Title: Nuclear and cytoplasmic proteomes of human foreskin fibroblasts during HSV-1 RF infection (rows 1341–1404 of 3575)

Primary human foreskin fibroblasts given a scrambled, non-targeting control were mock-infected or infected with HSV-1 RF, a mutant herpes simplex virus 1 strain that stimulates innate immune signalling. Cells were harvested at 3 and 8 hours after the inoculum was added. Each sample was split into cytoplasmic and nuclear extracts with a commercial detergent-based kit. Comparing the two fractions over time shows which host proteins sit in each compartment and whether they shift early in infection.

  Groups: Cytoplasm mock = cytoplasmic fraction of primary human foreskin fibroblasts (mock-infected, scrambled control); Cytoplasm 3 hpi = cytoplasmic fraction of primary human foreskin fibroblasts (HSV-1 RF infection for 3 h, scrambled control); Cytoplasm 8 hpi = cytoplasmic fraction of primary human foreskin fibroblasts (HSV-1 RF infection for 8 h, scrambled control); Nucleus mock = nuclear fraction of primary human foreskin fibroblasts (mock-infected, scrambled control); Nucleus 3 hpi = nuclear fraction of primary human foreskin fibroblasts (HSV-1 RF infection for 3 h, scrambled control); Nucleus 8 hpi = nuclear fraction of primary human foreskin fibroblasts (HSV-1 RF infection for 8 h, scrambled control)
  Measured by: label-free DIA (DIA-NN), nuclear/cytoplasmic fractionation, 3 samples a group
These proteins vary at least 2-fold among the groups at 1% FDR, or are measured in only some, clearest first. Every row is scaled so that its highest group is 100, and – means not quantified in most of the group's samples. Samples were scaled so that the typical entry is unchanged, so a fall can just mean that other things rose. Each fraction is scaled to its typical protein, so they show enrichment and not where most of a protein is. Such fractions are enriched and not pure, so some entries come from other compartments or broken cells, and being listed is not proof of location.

EIF6 (Eukaryotic translation initiation factor 6): Cytoplasm mock = 23, Cytoplasm 3 hpi = 26, Cytoplasm 8 hpi = 27, Nucleus mock = 95, Nucleus 3 hpi = 100, Nucleus 8 hpi = 87; PAIP1 (Polyadenylate-binding protein-interacting protein 1): Cytoplasm mock = 96, Cytoplasm 3 hpi = 100, Cytoplasm 8 hpi = 97, Nucleus mock = 18, Nucleus 3 hpi = 18, Nucleus 8 hpi = 46; STIP1 (Stress-induced-phosphoprotein 1): Cytoplasm mock = 98, Cytoplasm 3 hpi = 100, Cytoplasm 8 hpi = 90, Nucleus mock = 23, Nucleus 3 hpi = 24, Nucleus 8 hpi = 42; ITGAV (Integrin alpha-V): Cytoplasm mock = 100, Cytoplasm 3 hpi = 100, Cytoplasm 8 hpi = 97, Nucleus mock = 26, Nucleus 3 hpi = 19, Nucleus 8 hpi = 31; PRPF38A (Pre-mRNA-splicing factor 38A): Cytoplasm mock = –, Cytoplasm 3 hpi = –, Cytoplasm 8 hpi = 7, Nucleus mock = 100, Nucleus 3 hpi = 77, Nucleus 8 hpi = 49; USO1 (General vesicular transport factor p115): Cytoplasm mock = 100, Cytoplasm 3 hpi = 98, Cytoplasm 8 hpi = 100, Nucleus mock = 17, Nucleus 3 hpi = 19, Nucleus 8 hpi = 21; PHF2 (Lysine-specific demethylase PHF2): Cytoplasm mock = 3, Cytoplasm 3 hpi = 17, Cytoplasm 8 hpi = 11, Nucleus mock = 100, Nucleus 3 hpi = 95, Nucleus 8 hpi = 75; LONP1 (Lon protease homolog, mitochondrial): Cytoplasm mock = 95, Cytoplasm 3 hpi = 97, Cytoplasm 8 hpi = 100, Nucleus mock = 16, Nucleus 3 hpi = 13, Nucleus 8 hpi = 17; LARS1 (Leucine--tRNA ligase, cytoplasmic): Cytoplasm mock = 92, Cytoplasm 3 hpi = 100, Cytoplasm 8 hpi = 94, Nucleus mock = 38, Nucleus 3 hpi = 21, Nucleus 8 hpi = 32; SCAMP3 (Secretory carrier-associated membrane protein 3): Cytoplasm mock = 92, Cytoplasm 3 hpi = 89, Cytoplasm 8 hpi = 100, Nucleus mock = 21, Nucleus 3 hpi = 14, Nucleus 8 hpi = 24; TUBB4A/TUBB/TUBB4B/… (Tubulin beta-4A chain): Cytoplasm mock = 92, Cytoplasm 3 hpi = 76, Cytoplasm 8 hpi = 100, Nucleus mock = 14, Nucleus 3 hpi = 17, Nucleus 8 hpi = 22; GOLM2 (Protein GOLM2): Cytoplasm mock = 19, Cytoplasm 3 hpi = 26, Cytoplasm 8 hpi = 27, Nucleus mock = 100, Nucleus 3 hpi = 96, Nucleus 8 hpi = 61; CSE1L (Exportin-2): Cytoplasm mock = 98, Cytoplasm 3 hpi = 93, Cytoplasm 8 hpi = 100, Nucleus mock = 23, Nucleus 3 hpi = 22, Nucleus 8 hpi = 22.
KDELR3 (ER lumen protein-retaining receptor 3): Cytoplasm mock = 20, Cytoplasm 3 hpi = 17, Cytoplasm 8 hpi = 22, Nucleus mock = 100, Nucleus 3 hpi = 99, Nucleus 8 hpi = 72; ZCCHC8 (Zinc finger CCHC domain-containing protein 8): Cytoplasm mock = 11, Cytoplasm 3 hpi = 12, Cytoplasm 8 hpi = 15, Nucleus mock = 93, Nucleus 3 hpi = 100, Nucleus 8 hpi = 58; SRPRB (Signal recognition particle receptor subunit beta): Cytoplasm mock = 91, Cytoplasm 3 hpi = 100, Cytoplasm 8 hpi = 97, Nucleus mock = 20, Nucleus 3 hpi = 22, Nucleus 8 hpi = 25; RTCA (RNA 3'-terminal phosphate cyclase): Cytoplasm mock = 100, Cytoplasm 3 hpi = 93, Cytoplasm 8 hpi = 97, Nucleus mock = 7, Nucleus 3 hpi = –, Nucleus 8 hpi = –; GOLIM4 (Golgi integral membrane protein 4): Cytoplasm mock = 19, Cytoplasm 3 hpi = 20, Cytoplasm 8 hpi = 19, Nucleus mock = 100, Nucleus 3 hpi = 72, Nucleus 8 hpi = 57; SEC61G (Protein transport protein Sec61 subunit gamma): Cytoplasm mock = 76, Cytoplasm 3 hpi = 100, Cytoplasm 8 hpi = 78, Nucleus mock = 20, Nucleus 3 hpi = 11, Nucleus 8 hpi = 23; GTF3C3 (General transcription factor 3C polypeptide 3): Cytoplasm mock = 15, Cytoplasm 3 hpi = 17, Cytoplasm 8 hpi = 20, Nucleus mock = 97, Nucleus 3 hpi = 100, Nucleus 8 hpi = 60; BZW2 (eIF5-mimic protein 1): Cytoplasm mock = 95, Cytoplasm 3 hpi = 100, Cytoplasm 8 hpi = 99, Nucleus mock = 18, Nucleus 3 hpi = 14, Nucleus 8 hpi = –; POLR1E (DNA-directed RNA polymerase I subunit RPA49): Cytoplasm mock = 15, Cytoplasm 3 hpi = 12, Cytoplasm 8 hpi = 23, Nucleus mock = 98, Nucleus 3 hpi = 100, Nucleus 8 hpi = 85; MAP1A (Microtubule-associated protein 1A): Cytoplasm mock = 95, Cytoplasm 3 hpi = 100, Cytoplasm 8 hpi = 87, Nucleus mock = 19, Nucleus 3 hpi = 16, Nucleus 8 hpi = 34; SLC35E1 (Solute carrier family 35 member E1): Cytoplasm mock = 18, Cytoplasm 3 hpi = 23, Cytoplasm 8 hpi = 30, Nucleus mock = 93, Nucleus 3 hpi = 100, Nucleus 8 hpi = 70; CHST14 (Carbohydrate sulfotransferase 14): Cytoplasm mock = 21, Cytoplasm 3 hpi = 24, Cytoplasm 8 hpi = 26, Nucleus mock = 100, Nucleus 3 hpi = 87, Nucleus 8 hpi = 82; GLIPR1 (Glioma pathogenesis-related protein 1): Cytoplasm mock = 13, Cytoplasm 3 hpi = –, Cytoplasm 8 hpi = 17, Nucleus mock = 86, Nucleus 3 hpi = 96, Nucleus 8 hpi = 100.
GALNT16 (Polypeptide N-acetylgalactosaminyltransferase 16): Cytoplasm mock = 20, Cytoplasm 3 hpi = 24, Cytoplasm 8 hpi = 30, Nucleus mock = 95, Nucleus 3 hpi = 84, Nucleus 8 hpi = 100; DLG1 (Disks large homolog 1): Cytoplasm mock = 22, Cytoplasm 3 hpi = 26, Cytoplasm 8 hpi = 22, Nucleus mock = 94, Nucleus 3 hpi = 81, Nucleus 8 hpi = 100; COPE (Coatomer subunit epsilon): Cytoplasm mock = 91, Cytoplasm 3 hpi = 99, Cytoplasm 8 hpi = 100, Nucleus mock = 29, Nucleus 3 hpi = 22, Nucleus 8 hpi = 23; LSM3 (U6 snRNA-associated Sm-like protein LSm3): Cytoplasm mock = 15, Cytoplasm 3 hpi = 20, Cytoplasm 8 hpi = 15, Nucleus mock = 100, Nucleus 3 hpi = 79, Nucleus 8 hpi = 37; TNKS1BP1 (182 kDa tankyrase-1-binding protein): Cytoplasm mock = 97, Cytoplasm 3 hpi = 99, Cytoplasm 8 hpi = 100, Nucleus mock = 25, Nucleus 3 hpi = 28, Nucleus 8 hpi = 39; ATRX (Transcriptional regulator ATRX): Cytoplasm mock = 12, Cytoplasm 3 hpi = –, Cytoplasm 8 hpi = 12, Nucleus mock = 100, Nucleus 3 hpi = 93, Nucleus 8 hpi = 31; G3BP1 (Ras GTPase-activating protein-binding protein 1): Cytoplasm mock = 100, Cytoplasm 3 hpi = 87, Cytoplasm 8 hpi = 84, Nucleus mock = 30, Nucleus 3 hpi = 26, Nucleus 8 hpi = 29; EDIL3 (EGF-like repeat and discoidin I-like domain-containing protein 3): Cytoplasm mock = 19, Cytoplasm 3 hpi = 25, Cytoplasm 8 hpi = 22, Nucleus mock = 67, Nucleus 3 hpi = 94, Nucleus 8 hpi = 100; GLRX3 (Glutaredoxin-3): Cytoplasm mock = 82, Cytoplasm 3 hpi = 100, Cytoplasm 8 hpi = 85, Nucleus mock = 9, Nucleus 3 hpi = 21, Nucleus 8 hpi = 20; LSM2 (U6 snRNA-associated Sm-like protein LSm2): Cytoplasm mock = 20, Cytoplasm 3 hpi = 26, Cytoplasm 8 hpi = 27, Nucleus mock = 91, Nucleus 3 hpi = 100, Nucleus 8 hpi = 52; BUD31 (Protein BUD31 homolog): Cytoplasm mock = 15, Cytoplasm 3 hpi = 12, Cytoplasm 8 hpi = 16, Nucleus mock = 100, Nucleus 3 hpi = 80, Nucleus 8 hpi = 20; PPIC (Peptidyl-prolyl cis-trans isomerase C): Cytoplasm mock = 98, Cytoplasm 3 hpi = 86, Cytoplasm 8 hpi = 100, Nucleus mock = 7, Nucleus 3 hpi = 7, Nucleus 8 hpi = 10; C6orf120 (UPF0669 protein C6orf120): Cytoplasm mock = 21, Cytoplasm 3 hpi = 14, Cytoplasm 8 hpi = 24, Nucleus mock = 100, Nucleus 3 hpi = 87, Nucleus 8 hpi = 99.
ACTR1A (Alpha-centractin): Cytoplasm mock = 91, Cytoplasm 3 hpi = 100, Cytoplasm 8 hpi = 99, Nucleus mock = 22, Nucleus 3 hpi = 19, Nucleus 8 hpi = 27; GART (Trifunctional purine biosynthetic protein adenosine-3): Cytoplasm mock = 96, Cytoplasm 3 hpi = 97, Cytoplasm 8 hpi = 100, Nucleus mock = 15, Nucleus 3 hpi = 17, Nucleus 8 hpi = 27; TUBB2A/TUBB2B (Tubulin beta-2A chain): Cytoplasm mock = 75, Cytoplasm 3 hpi = 81, Cytoplasm 8 hpi = 100, Nucleus mock = 12, Nucleus 3 hpi = 12, Nucleus 8 hpi = 18; ATP5F1D (ATP synthase F(1) complex subunit delta, mitochondrial): Cytoplasm mock = 86, Cytoplasm 3 hpi = 100, Cytoplasm 8 hpi = 93, Nucleus mock = 16, Nucleus 3 hpi = 11, Nucleus 8 hpi = 16; PCDHGC3 (Protocadherin gamma-C3): Cytoplasm mock = 80, Cytoplasm 3 hpi = 21, Cytoplasm 8 hpi = 11, Nucleus mock = 100, Nucleus 3 hpi = 37, Nucleus 8 hpi = 20; CLNS1A (Methylosome subunit pICln): Cytoplasm mock = 84, Cytoplasm 3 hpi = 74, Cytoplasm 8 hpi = 100, Nucleus mock = 10, Nucleus 3 hpi = –, Nucleus 8 hpi = –; SUGT1 (Protein SGT1 homolog): Cytoplasm mock = 86, Cytoplasm 3 hpi = 100, Cytoplasm 8 hpi = 85, Nucleus mock = 18, Nucleus 3 hpi = 17, Nucleus 8 hpi = 22; CIP2A (Protein CIP2A): Cytoplasm mock = 11, Cytoplasm 3 hpi = 12, Cytoplasm 8 hpi = 11, Nucleus mock = 73, Nucleus 3 hpi = 100, Nucleus 8 hpi = 90; EPN2 (Epsin-2): Cytoplasm mock = 22, Cytoplasm 3 hpi = 22, Cytoplasm 8 hpi = 16, Nucleus mock = 74, Nucleus 3 hpi = 54, Nucleus 8 hpi = 100; PYGM (Glycogen phosphorylase, muscle form): Cytoplasm mock = 100, Cytoplasm 3 hpi = –, Cytoplasm 8 hpi = 91, Nucleus mock = 9, Nucleus 3 hpi = –, Nucleus 8 hpi = –; ZW10 (Centromere/kinetochore protein zw10 homolog): Cytoplasm mock = 96, Cytoplasm 3 hpi = 100, Cytoplasm 8 hpi = 97, Nucleus mock = 17, Nucleus 3 hpi = –, Nucleus 8 hpi = –; FLNC (Filamin-C): Cytoplasm mock = 99, Cytoplasm 3 hpi = 95, Cytoplasm 8 hpi = 100, Nucleus mock = 20, Nucleus 3 hpi = 46, Nucleus 8 hpi = 75; UBE3C (Ubiquitin-protein ligase E3C): Cytoplasm mock = 96, Cytoplasm 3 hpi = 93, Cytoplasm 8 hpi = 100, Nucleus mock = 73, Nucleus 3 hpi = 69, Nucleus 8 hpi = 20.
PDHB (Pyruvate dehydrogenase E1 component subunit beta, mitochondrial): Cytoplasm mock = 92, Cytoplasm 3 hpi = 100, Cytoplasm 8 hpi = 91, Nucleus mock = 20, Nucleus 3 hpi = 17, Nucleus 8 hpi = 23; NCDN (Neurochondrin): Cytoplasm mock = 100, Cytoplasm 3 hpi = 80, Cytoplasm 8 hpi = 90, Nucleus mock = –, Nucleus 3 hpi = 6, Nucleus 8 hpi = –; AIMP1 (Aminoacyl tRNA synthase complex-interacting multifunctional protein 1): Cytoplasm mock = 100, Cytoplasm 3 hpi = 97, Cytoplasm 8 hpi = 96, Nucleus mock = 35, Nucleus 3 hpi = 23, Nucleus 8 hpi = 33; OXSR1 (Serine/threonine-protein kinase OSR1): Cytoplasm mock = 89, Cytoplasm 3 hpi = 100, Cytoplasm 8 hpi = 91, Nucleus mock = 15, Nucleus 3 hpi = 14, Nucleus 8 hpi = 19; TFAM (Transcription factor A, mitochondrial): Cytoplasm mock = 35, Cytoplasm 3 hpi = 36, Cytoplasm 8 hpi = 22, Nucleus mock = 81, Nucleus 3 hpi = 70, Nucleus 8 hpi = 100; XRN2 (5'-3' exoribonuclease 2): Cytoplasm mock = 31, Cytoplasm 3 hpi = 27, Cytoplasm 8 hpi = 30, Nucleus mock = 86, Nucleus 3 hpi = 100, Nucleus 8 hpi = 99; RNF2 (E3 ubiquitin-protein ligase RING2): Cytoplasm mock = 17, Cytoplasm 3 hpi = 19, Cytoplasm 8 hpi = 25, Nucleus mock = 100, Nucleus 3 hpi = 97, Nucleus 8 hpi = 48; FUS (RNA-binding protein FUS): Cytoplasm mock = 100, Cytoplasm 3 hpi = 92, Cytoplasm 8 hpi = 85, Nucleus mock = 20, Nucleus 3 hpi = 18, Nucleus 8 hpi = 37; KLHL21 (Kelch-like protein 21): Cytoplasm mock = 16, Cytoplasm 3 hpi = 14, Cytoplasm 8 hpi = 15, Nucleus mock = –, Nucleus 3 hpi = –, Nucleus 8 hpi = 100; UBE2K (Ubiquitin-conjugating enzyme E2 K): Cytoplasm mock = 93, Cytoplasm 3 hpi = 96, Cytoplasm 8 hpi = 100, Nucleus mock = 15, Nucleus 3 hpi = –, Nucleus 8 hpi = 12; ME1 (NADP-dependent malic enzyme): Cytoplasm mock = 98, Cytoplasm 3 hpi = 95, Cytoplasm 8 hpi = 100, Nucleus mock = 24, Nucleus 3 hpi = –, Nucleus 8 hpi = –; WDR77 (Methylosome protein WDR77): Cytoplasm mock = 100, Cytoplasm 3 hpi = 100, Cytoplasm 8 hpi = 92, Nucleus mock = 27, Nucleus 3 hpi = 26, Nucleus 8 hpi = 20.